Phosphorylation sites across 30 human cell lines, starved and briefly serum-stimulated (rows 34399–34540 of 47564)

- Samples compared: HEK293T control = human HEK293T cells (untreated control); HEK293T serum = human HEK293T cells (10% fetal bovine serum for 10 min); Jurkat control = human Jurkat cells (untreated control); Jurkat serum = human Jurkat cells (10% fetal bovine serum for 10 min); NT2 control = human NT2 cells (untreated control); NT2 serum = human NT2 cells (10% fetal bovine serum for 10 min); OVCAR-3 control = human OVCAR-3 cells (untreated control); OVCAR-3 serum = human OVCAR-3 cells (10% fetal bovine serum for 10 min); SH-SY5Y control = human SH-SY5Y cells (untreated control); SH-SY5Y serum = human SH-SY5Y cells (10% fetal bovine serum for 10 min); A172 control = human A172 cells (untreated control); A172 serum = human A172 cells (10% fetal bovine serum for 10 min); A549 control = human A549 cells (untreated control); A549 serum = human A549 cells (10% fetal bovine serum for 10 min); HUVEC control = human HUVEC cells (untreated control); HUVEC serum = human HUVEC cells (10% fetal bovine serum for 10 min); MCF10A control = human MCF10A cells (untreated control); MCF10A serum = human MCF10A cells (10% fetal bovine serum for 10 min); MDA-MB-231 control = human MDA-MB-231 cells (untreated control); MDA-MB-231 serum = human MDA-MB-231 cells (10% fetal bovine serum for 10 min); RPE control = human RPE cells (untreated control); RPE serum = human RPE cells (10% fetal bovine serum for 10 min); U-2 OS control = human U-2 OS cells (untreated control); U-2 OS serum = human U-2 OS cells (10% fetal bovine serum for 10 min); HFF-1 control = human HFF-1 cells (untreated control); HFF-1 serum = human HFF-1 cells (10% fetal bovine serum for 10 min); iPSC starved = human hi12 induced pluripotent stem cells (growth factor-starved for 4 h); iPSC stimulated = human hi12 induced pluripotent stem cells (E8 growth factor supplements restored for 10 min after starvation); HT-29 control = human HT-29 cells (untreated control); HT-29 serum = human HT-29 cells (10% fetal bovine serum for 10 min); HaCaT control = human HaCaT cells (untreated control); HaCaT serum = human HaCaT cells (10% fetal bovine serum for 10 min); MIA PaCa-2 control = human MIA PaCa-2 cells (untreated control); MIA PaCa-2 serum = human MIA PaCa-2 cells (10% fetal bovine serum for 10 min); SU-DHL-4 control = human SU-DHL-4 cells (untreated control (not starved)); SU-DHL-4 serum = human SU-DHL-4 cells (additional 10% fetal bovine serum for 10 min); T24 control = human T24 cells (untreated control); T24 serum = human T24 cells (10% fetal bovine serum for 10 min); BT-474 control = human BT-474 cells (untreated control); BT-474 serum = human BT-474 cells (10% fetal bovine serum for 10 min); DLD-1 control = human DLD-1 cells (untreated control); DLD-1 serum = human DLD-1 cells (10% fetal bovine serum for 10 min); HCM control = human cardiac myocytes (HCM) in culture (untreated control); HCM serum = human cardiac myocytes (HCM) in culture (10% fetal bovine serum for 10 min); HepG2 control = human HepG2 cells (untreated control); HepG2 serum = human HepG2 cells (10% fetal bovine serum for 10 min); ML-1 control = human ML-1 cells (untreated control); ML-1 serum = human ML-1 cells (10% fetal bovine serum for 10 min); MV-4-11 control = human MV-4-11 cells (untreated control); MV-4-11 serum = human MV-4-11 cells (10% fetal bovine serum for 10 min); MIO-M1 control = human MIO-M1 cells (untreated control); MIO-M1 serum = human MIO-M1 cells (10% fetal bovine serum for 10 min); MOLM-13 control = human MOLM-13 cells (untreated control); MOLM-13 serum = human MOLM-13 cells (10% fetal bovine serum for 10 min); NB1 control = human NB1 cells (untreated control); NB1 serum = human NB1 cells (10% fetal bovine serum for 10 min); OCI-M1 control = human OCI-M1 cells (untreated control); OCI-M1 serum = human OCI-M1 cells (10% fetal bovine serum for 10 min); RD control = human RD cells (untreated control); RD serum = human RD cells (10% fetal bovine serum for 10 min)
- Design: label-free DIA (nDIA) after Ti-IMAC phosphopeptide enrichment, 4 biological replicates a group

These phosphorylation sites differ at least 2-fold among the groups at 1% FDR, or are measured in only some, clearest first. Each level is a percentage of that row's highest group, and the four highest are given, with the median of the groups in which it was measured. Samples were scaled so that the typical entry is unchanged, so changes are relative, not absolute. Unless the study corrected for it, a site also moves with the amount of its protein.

Gene	Site	Accession	Levels
PDCD11	T437	Q14690	HEK293T control (100), HEK293T serum (2)
RPL6	T145	Q02878	MOLM-13 serum (100), MOLM-13 control (82), SU-DHL-4 control (53), MIA PaCa-2 serum (16), median of 6 (16)
FAF1	S556	Q9UNN5	SU-DHL-4 control (100), OCI-M1 serum (61), HCM serum (58), T24 serum (56), median of 24 (39)
PLEKHD1	Y488	A6NEE1	OVCAR-3 control (100), OVCAR-3 serum (61), BT-474 serum (25), BT-474 control (2)
EMX2	S162	Q04743	OVCAR-3 control (100), OVCAR-3 serum (72), HEK293T control (3), HEK293T serum (<1)
ADNP	S904	Q9H2P0	BT-474 control (100), BT-474 serum (55), SH-SY5Y control (53), SH-SY5Y serum (52), median of 8 (42)
DSC3	S823	Q14574	HaCaT control (100), OVCAR-3 serum (87), HaCaT serum (85), OVCAR-3 control (30), median of 6 (30)
PFN1	Y60	P07737	OVCAR-3 control (100), HFF-1 control (76), HepG2 control (56), HFF-1 serum (54), median of 32 (28)
AUTS2	T799	Q8WXX7	BT-474 serum (100), SH-SY5Y control (86), SH-SY5Y serum (74), MIO-M1 control (60), median of 18 (12)
BCL9	S136	O00512	SH-SY5Y serum (100), U-2 OS serum (54), U-2 OS control (46), NT2 serum (33), median of 10 (21)
PAK1	S28	Q13153	HT-29 control (100), NT2 serum (32), HT-29 serum (32), NT2 control (20), median of 8 (15)
SIDT2	S389	Q8NBJ9	HCM serum (100), HCM control (62), HT-29 serum (24), HT-29 control (19), median of 10 (11)
HSPA4L	S599	O95757	OVCAR-3 serum (100), OVCAR-3 control (89), HUVEC control (6), HUVEC serum (4)
PTRH2	S57	Q9Y3E5	OVCAR-3 serum (100), iPSC stimulated (95), U-2 OS serum (89), MDA-MB-231 serum (81), median of 32 (23)
FOXA1	S301	P55317	HT-29 serum (100), T24 control (59), HT-29 control (45), A549 serum (36), median of 8 (34)
NACA	T1434	E9PAV3	RD control (100), RD serum (100), NB1 serum (9), NB1 control (8)
NSF	S472	P46459	MIA PaCa-2 serum (100), MIA PaCa-2 control (91), SH-SY5Y control (74), HT-29 serum (60), median of 24 (13)
CEP128	S971	Q6ZU80	MOLM-13 control (100), MV-4-11 serum (84), MOLM-13 serum (38), MV-4-11 control (37), median of 8 (26)
SRCIN1	S169	Q9C0H9	BT-474 control (100), BT-474 serum (63), SH-SY5Y control (7), SH-SY5Y serum (6)
SLX4	S810	Q8IY92	NT2 serum (100), MV-4-11 control (52), MOLM-13 serum (38), U-2 OS control (38), median of 14 (31)
TOX2	T209	Q96NM4	NB1 control (100), NB1 serum (58), RD control (53), RD serum (30), median of 12 (27)
SSH1	S971	Q8WYL5	T24 control (100), MDA-MB-231 control (42), T24 serum (40), MDA-MB-231 serum (37), median of 16 (14)
UBR4	S168	Q5T4S7	NT2 control (100), NT2 serum (1)
EIF4E	T8	P06730	A549 serum (100), SH-SY5Y serum (89), SH-SY5Y control (3), A549 control (2)
DST	S2108	Q03001	T24 control (100), T24 serum (56), HCM serum (47), iPSC stimulated (29), median of 10 (17)
ENTREP3	S17	P81408	HEK293T control (100), HEK293T serum (<1)
AMOT	Y599	Q4VCS5	MCF10A control (100), MCF10A serum (78), NB1 control (5), NB1 serum (4)
LAS1L	T236	Q9Y4W2	U-2 OS serum (100), iPSC stimulated (79), iPSC starved (15), U-2 OS control (2)
RSL1D1	T358	O76021	Jurkat control (100), Jurkat serum (94), U-2 OS control (41), U-2 OS serum (38), median of 14 (33)
PGM5	S4	Q15124	RPE control (100), RPE serum (71), MIO-M1 control (49), HCM control (48), median of 8 (45)
RB1CC1	T631	Q8TDY2	RPE control (100), RPE serum (82), A172 control (73), A172 serum (65), median of 14 (46)
ARHGAP17	S520	Q68EM7	ML-1 control (100), ML-1 serum (75), HepG2 serum (67), HepG2 control (63), median of 12 (16)
KIF20B	S38	Q96Q89	MV-4-11 serum (100), MV-4-11 control (85), DLD-1 serum (6), DLD-1 control (2)
POM121	S209	Q96HA1	SH-SY5Y control (100), SH-SY5Y serum (72), NB1 control (49), MIO-M1 control (29), median of 16 (8)
FERMT3	Y504	Q86UX7	OCI-M1 serum (100), OCI-M1 control (96), MV-4-11 control (32), MV-4-11 serum (22), median of 6 (22)
RBM12	S352	Q9NTZ6	HepG2 serum (100), HepG2 control (91), BT-474 serum (83), HEK293T serum (69), median of 48 (22)
ZNF23	S67	P17027	SH-SY5Y serum (100), Jurkat control (88), SH-SY5Y control (80), NT2 control (77), median of 16 (21)
SLX9	S161	Q9NSI2	SU-DHL-4 control (100), SU-DHL-4 serum (75), MOLM-13 control (26), MOLM-13 serum (19), median of 8 (16)
GTF3C1	S751	Q12789	HaCaT serum (100), iPSC stimulated (92), iPSC starved (86), HaCaT control (69), median of 24 (37)
SEMA4C	S832	Q9C0C4	NB1 serum (100), NB1 control (83), SH-SY5Y serum (67), SH-SY5Y control (55), median of 14 (12)
DENND4B	S947	O75064	HEK293T serum (100), NT2 control (42), OVCAR-3 serum (39), NT2 serum (22), median of 16 (12)
MYO1F	T641	O00160	MOLM-13 serum (100), MOLM-13 control (70), MV-4-11 control (28), MV-4-11 serum (22), median of 6 (22)
ZSCAN20	S339	P17040	RD control (100), Jurkat serum (24), Jurkat control (21), RD serum (13), median of 6 (13)
RPL18	S62	Q07020	MOLM-13 serum (100), MOLM-13 control (97), SU-DHL-4 control (21), OCI-M1 control (18), median of 8 (14)
SPTBN1	T2331	Q01082	U-2 OS serum (100), U-2 OS control (24), OVCAR-3 serum (9), OVCAR-3 control (<1)
ARHGAP29	S1110	Q52LW3	HCM control (100), MDA-MB-231 control (85), ML-1 control (75), HFF-1 control (45), median of 12 (13)
RAB11FIP1	S392	Q6WKZ4	ML-1 serum (100), ML-1 control (83), OVCAR-3 control (13), NT2 serum (13), median of 8 (12)
TUFM	S270	P49411	HepG2 control (100), MIA PaCa-2 control (82), HepG2 serum (74), OCI-M1 control (63), median of 18 (24)
ENY2	S82	Q9NPA8	iPSC stimulated (100), OCI-M1 control (96), OCI-M1 serum (85), iPSC starved (64), median of 36 (34)
ALX4	T131	Q9H161	RD control (100), RD serum (88), ML-1 control (77), ML-1 serum (55), median of 6 (55)
LSP1	T244	P33241	SU-DHL-4 serum (100), SU-DHL-4 control (84), MV-4-11 serum (44), MV-4-11 control (42), median of 6 (42)
MAST2	S1447	Q6P0Q8	NT2 control (100), HUVEC serum (78), NT2 serum (77), MIA PaCa-2 control (67), median of 12 (53)
EFNB3	S332	Q15768	SH-SY5Y serum (100), RPE serum (98), U-2 OS serum (85), OVCAR-3 serum (66), median of 12 (45)
DSC3	S859	Q14574	HaCaT control (100), HaCaT serum (57), MCF10A control (6), MCF10A serum (3)
CHCHD6	T49	Q9BRQ6	HT-29 serum (100), HCM control (14), HCM serum (5), HT-29 control (1)
BZW2	S392	Q9Y6E2	DLD-1 serum (100), DLD-1 control (72), SU-DHL-4 serum (34), HUVEC control (30), median of 6 (30)
FBXL12	S90	Q9NXK8	OCI-M1 control (100), OCI-M1 serum (87), HepG2 control (49), HepG2 serum (46), median of 16 (16)
SYNE2	S6392	Q8WXH0	T24 serum (100), U-2 OS serum (24), T24 control (2), U-2 OS control (2)
C4orf46	S29	Q504U0	A172 serum (100), A172 control (1)
DCLRE1A	S479	Q6PJP8	SH-SY5Y serum (100), SH-SY5Y control (85), HEK293T serum (35), U-2 OS control (32), median of 6 (32)
NAV2	S1538	Q8IVL1	RD control (100), RD serum (79), NT2 control (14), NT2 serum (9)
KIF17	S945	Q9P2E2	HEK293T serum (100), HEK293T control (90), HFF-1 serum (51), NT2 control (26), median of 8 (23)
ACTN1	Y514	P12814	HFF-1 control (100), HFF-1 serum (2)
ENTREP3	S358	P81408	A172 serum (100), A172 control (91), HEK293T control (54), U-2 OS control (37), median of 16 (15)
NRBP1	T421	Q9UHY1	NT2 serum (100), MV-4-11 serum (74), BT-474 serum (47), MV-4-11 control (27), median of 6 (27)
CRYAB	T158	P02511	MIO-M1 serum (100), MIO-M1 control (90), HCM serum (20), HCM control (3)
RALGAPB	S479	Q86X10	HT-29 control (100), HCM control (41), HepG2 control (35), HepG2 serum (19), median of 10 (8)
HPS5	S440	Q9UPZ3	MV-4-11 serum (100), MV-4-11 control (2)
HNRNPM	S481	P52272	SU-DHL-4 control (100), SU-DHL-4 serum (77), Jurkat control (49), Jurkat serum (6), median of 6 (6)
SUPT6H	S1525	Q7KZ85	SU-DHL-4 serum (100), A172 control (40), Jurkat serum (38), Jurkat control (34), median of 8 (32)
TNS1	Y921	Q9HBL0	U-2 OS control (100), U-2 OS serum (72), MDA-MB-231 control (15), ML-1 serum (8), median of 6 (8)
DIXDC1	S186	Q155Q3	U-2 OS serum (100), MOLM-13 control (39), MOLM-13 serum (24), A549 serum (12), median of 8 (5)
BIN2	T446	Q9UBW5	MV-4-11 control (100), MV-4-11 serum (91), MOLM-13 serum (72), MOLM-13 control (59), median of 8 (33)
BNIP3L	S137	O60238	HFF-1 control (100), RPE control (86), HFF-1 serum (77), RPE serum (45), median of 12 (28)
IFNGR1	Y457	P15260	DLD-1 serum (100), DLD-1 control (70), HCM control (8), HCM serum (3)
MCM3	T255	P25205	MOLM-13 serum (100), MOLM-13 control (81), SU-DHL-4 control (59), SU-DHL-4 serum (42), median of 8 (40)
SH3D19	S148	Q5HYK7	OVCAR-3 serum (100), OVCAR-3 control (<1)
ATG2B	S379	Q96BY7	MDA-MB-231 serum (100), HCM control (99), HCM serum (30), MDA-MB-231 control (7), median of 6 (7)
EIF3K	Y42	Q9UBQ5	OVCAR-3 serum (100), MOLM-13 serum (23), OVCAR-3 control (21), MOLM-13 control (18), median of 6 (18)
DUOX1	S965	Q9NRD9	HaCaT control (100), HaCaT serum (35), ML-1 control (7), ML-1 serum (3)
USP19	S958	O94966	HFF-1 serum (100), U-2 OS serum (91), RD serum (80), RD control (78), median of 20 (36)
PSMD2	S16	Q13200	MDA-MB-231 control (100), MDA-MB-231 serum (100), HaCaT control (98), A172 control (95), median of 60 (68)
PRR12	Y380	Q9ULL5	HCM serum (100), RD control (89), DLD-1 serum (86), HCM control (85), median of 14 (30)
FAM120A	Y452	Q9NZB2	DLD-1 serum (100), MV-4-11 control (84), RD serum (82), DLD-1 control (81), median of 14 (45)
PSRC1	S186	Q6PGN9	iPSC stimulated (100), iPSC starved (99), NT2 control (22), NT2 serum (22), median of 8 (19)
ARHGEF5	T1163	Q12774	DLD-1 serum (100), DLD-1 control (47), MCF10A serum (37), HaCaT serum (30), median of 12 (21)
FRMD4A	S368	Q9P2Q2	HCM serum (100), HCM control (98), RPE control (25), RPE serum (2)
SERBP1	Y207	Q8NC51	MV-4-11 serum (100), MV-4-11 control (85), OVCAR-3 serum (22), OVCAR-3 control (19), median of 10 (15)
TESK1	S553	Q15569	HFF-1 control (100), MIO-M1 serum (97), RPE serum (85), NB1 serum (73), median of 20 (29)
FUBP3	T43	Q96I24	BT-474 serum (100), BT-474 control (84), HFF-1 control (70), RD control (52), median of 14 (38)
UBAP2L	Y858	Q14157	MIO-M1 serum (100), MCF10A serum (52), iPSC starved (24), MIO-M1 control (13), median of 10 (8)
ATP7A	S1480	Q04656	Jurkat serum (100), Jurkat control (86), MOLM-13 control (36), MOLM-13 serum (29), median of 6 (29)
PHF10	T22	Q8WUB8	MDA-MB-231 serum (100), MDA-MB-231 control (75), MV-4-11 control (24), T24 serum (18), median of 10 (6)
SPECC1L	T874	Q69YQ0	HCM serum (100), RPE serum (52), HFF-1 serum (52), U-2 OS serum (32), median of 24 (10)
CHRM2	S234	P08172	HFF-1 control (100), HFF-1 serum (75), NB1 control (9), NB1 serum (6)
ALMS1	S464	Q8TCU4	SH-SY5Y control (100), HEK293T control (56), Jurkat serum (55), Jurkat control (53), median of 18 (17)
PIK3AP1	S562	Q6ZUJ8	MV-4-11 control (100), MV-4-11 serum (96), SU-DHL-4 control (45), SU-DHL-4 serum (29), median of 8 (28)
SART3	S650	Q15020	HCM serum (100), RPE serum (26), ML-1 control (18), DLD-1 serum (11), median of 8 (4)
PTPN6	S26	P29350	MV-4-11 serum (100), MV-4-11 control (85), MOLM-13 serum (84), MOLM-13 control (67), median of 10 (46)
PCF11	S184	O94913	SH-SY5Y control (100), SH-SY5Y serum (<1)
LSR	Y328	Q86X29	HT-29 control (100), HT-29 serum (76), MDA-MB-231 serum (62), ML-1 control (35), median of 8 (35)
MIA3	S1702	Q5JRA6	RD serum (100), HUVEC serum (78), OVCAR-3 serum (74), A172 serum (70), median of 24 (27)
NHSL2	S266	Q5HYW2	ML-1 serum (100), NB1 serum (91), HCM serum (79), ML-1 control (28), median of 8 (9)
ILF3	S888	Q12906	MV-4-11 control (100), MV-4-11 serum (75), OCI-M1 control (18), Jurkat serum (12), median of 12 (8)
EPN3	S460	Q9H201	BT-474 control (100), BT-474 serum (80), HaCaT control (17), OVCAR-3 control (14), median of 10 (6)
SART1	T764	O43290	SH-SY5Y serum (100), SH-SY5Y control (85), NB1 serum (82), MDA-MB-231 serum (82), median of 52 (31)
SMC5	T10	Q8IY18	SU-DHL-4 control (100), SU-DHL-4 serum (85), HaCaT control (25), T24 serum (23), median of 8 (18)
AHCTF1	S1371	Q8WYP5	MV-4-11 control (100), HCM serum (13), HCM control (11), MV-4-11 serum (<1)
MTOR	S2454	P42345	HFF-1 control (100), A549 control (82), HaCaT control (75), A172 control (44), median of 14 (24)
CEP128	S301	Q6ZU80	MV-4-11 control (100), MV-4-11 serum (94), MOLM-13 control (39), MOLM-13 serum (39), median of 20 (18)
DDX1	T346	Q92499	U-2 OS serum (100), MDA-MB-231 serum (88), HFF-1 control (88), iPSC stimulated (84), median of 50 (40)
PIK3C2A	S108	O00443	iPSC stimulated (100), OVCAR-3 serum (83), OVCAR-3 control (72), iPSC starved (60), median of 20 (35)
CCDC88C	S1796	Q9P219	OVCAR-3 control (100), OVCAR-3 serum (60), NB1 control (6), NB1 serum (2)
SRRM1	S802	Q8IYB3	SU-DHL-4 control (100), SU-DHL-4 serum (71), MOLM-13 serum (15), MOLM-13 control (11), median of 6 (11)
WASF2	S298	Q9Y6W5	Jurkat control (100), T24 control (87), MDA-MB-231 serum (81), HaCaT control (72), median of 46 (28)
APC2	S2080	O95996	SH-SY5Y control (100), SH-SY5Y serum (97), NB1 control (43), NB1 serum (33), median of 6 (33)
CAMSAP2	S1301	Q08AD1	NB1 control (100), NB1 serum (43), SH-SY5Y control (10), SH-SY5Y serum (4), median of 6 (4)
FAM168A	Y123	Q92567	NB1 serum (100), HCM serum (97), MIO-M1 serum (78), HCM control (75), median of 28 (25)
EIF3B	T537	P55884	SH-SY5Y control (100), SH-SY5Y serum (80), SU-DHL-4 control (29), HCM serum (12), median of 6 (12)
IGF2BP1	S12	Q9NZI8	HepG2 serum (100), OCI-M1 serum (86), OCI-M1 control (85), HepG2 control (58), median of 12 (14)
FSCN1	Y411	Q16658	MCF10A serum (100), MCF10A control (44), HUVEC serum (6), HUVEC control (<1)
ZNF592	T1024	Q92610	HT-29 control (100), OCI-M1 control (55), HT-29 serum (52), RD control (39), median of 30 (11)
CDKL5	S529	O76039	HT-29 serum (100), ML-1 serum (60), HT-29 control (58), ML-1 control (35), median of 8 (24)
ARHGAP39	T684	Q9C0H5	MIO-M1 control (100), MIO-M1 serum (76), BT-474 control (52), MDA-MB-231 control (23), median of 10 (8)
KIF12	S369	Q96FN5	HT-29 control (100), HT-29 serum (77), A549 serum (45), A549 control (36), median of 6 (36)
EIF4A2	S190	Q14240	MOLM-13 serum (100), MOLM-13 control (76), OCI-M1 serum (48), OCI-M1 control (46), median of 8 (8)
NBEAL2	T1869	Q6ZNJ1	RPE control (100), HCM serum (94), SH-SY5Y serum (73), T24 serum (57), median of 10 (46)
PEX5L	S253	Q8IYB4	Jurkat serum (100), Jurkat control (94), NT2 control (7), NT2 serum (4)
EEF2	S92	P13639	U-2 OS control (100), iPSC starved (75), MCF10A serum (68), Jurkat serum (65), median of 24 (46)
N4BP3	S200	O15049	iPSC starved (100), iPSC stimulated (100), NT2 serum (45), NT2 control (41), median of 8 (31)
SREBF2	S103	Q12772	MCF10A serum (100), U-2 OS serum (21), DLD-1 serum (8), DLD-1 control (7), median of 6 (7)
SHANK2	S960	Q9UPX8	BT-474 control (100), iPSC stimulated (84), NT2 serum (69), BT-474 serum (67), median of 16 (28)
RGPD5	S1764	Q99666	NT2 control (100), NT2 serum (99), OVCAR-3 control (57), DLD-1 serum (45), median of 8 (18)
CASC3	S265	O15234	Jurkat serum (100), A549 control (93), NT2 control (92), A549 serum (92), median of 60 (57)
EIF4B	T412	P23588	HUVEC control (100), BT-474 control (99), HUVEC serum (95), RPE control (91), median of 22 (44)
PARP1	S598	P09874	SU-DHL-4 serum (100), SU-DHL-4 control (58), HEK293T control (14), HEK293T serum (8), median of 6 (8)
ERI1	S21	Q8IV48	MV-4-11 serum (100), MV-4-11 control (98), iPSC stimulated (79), iPSC starved (64), median of 6 (64)
DISP2	T1339	A7MBM2	ML-1 serum (100), ML-1 control (66), NB1 control (4), NB1 serum (3)
SPTBN2	S166	O15020	A172 control (100), A172 serum (98), MDA-MB-231 serum (52), HepG2 control (52), median of 22 (30)
DHX15	S509	O43143	Jurkat serum (100), Jurkat control (99), ML-1 serum (34), ML-1 control (11), median of 6 (11)
FBXO46	Y190	Q6PJ61	MOLM-13 control (100), BT-474 control (80), MV-4-11 control (72), OCI-M1 serum (66), median of 48 (28)
FILIP1	S1005	Q7Z7B0	RD control (100), RD serum (100), NT2 serum (33), OVCAR-3 control (6), median of 6 (6)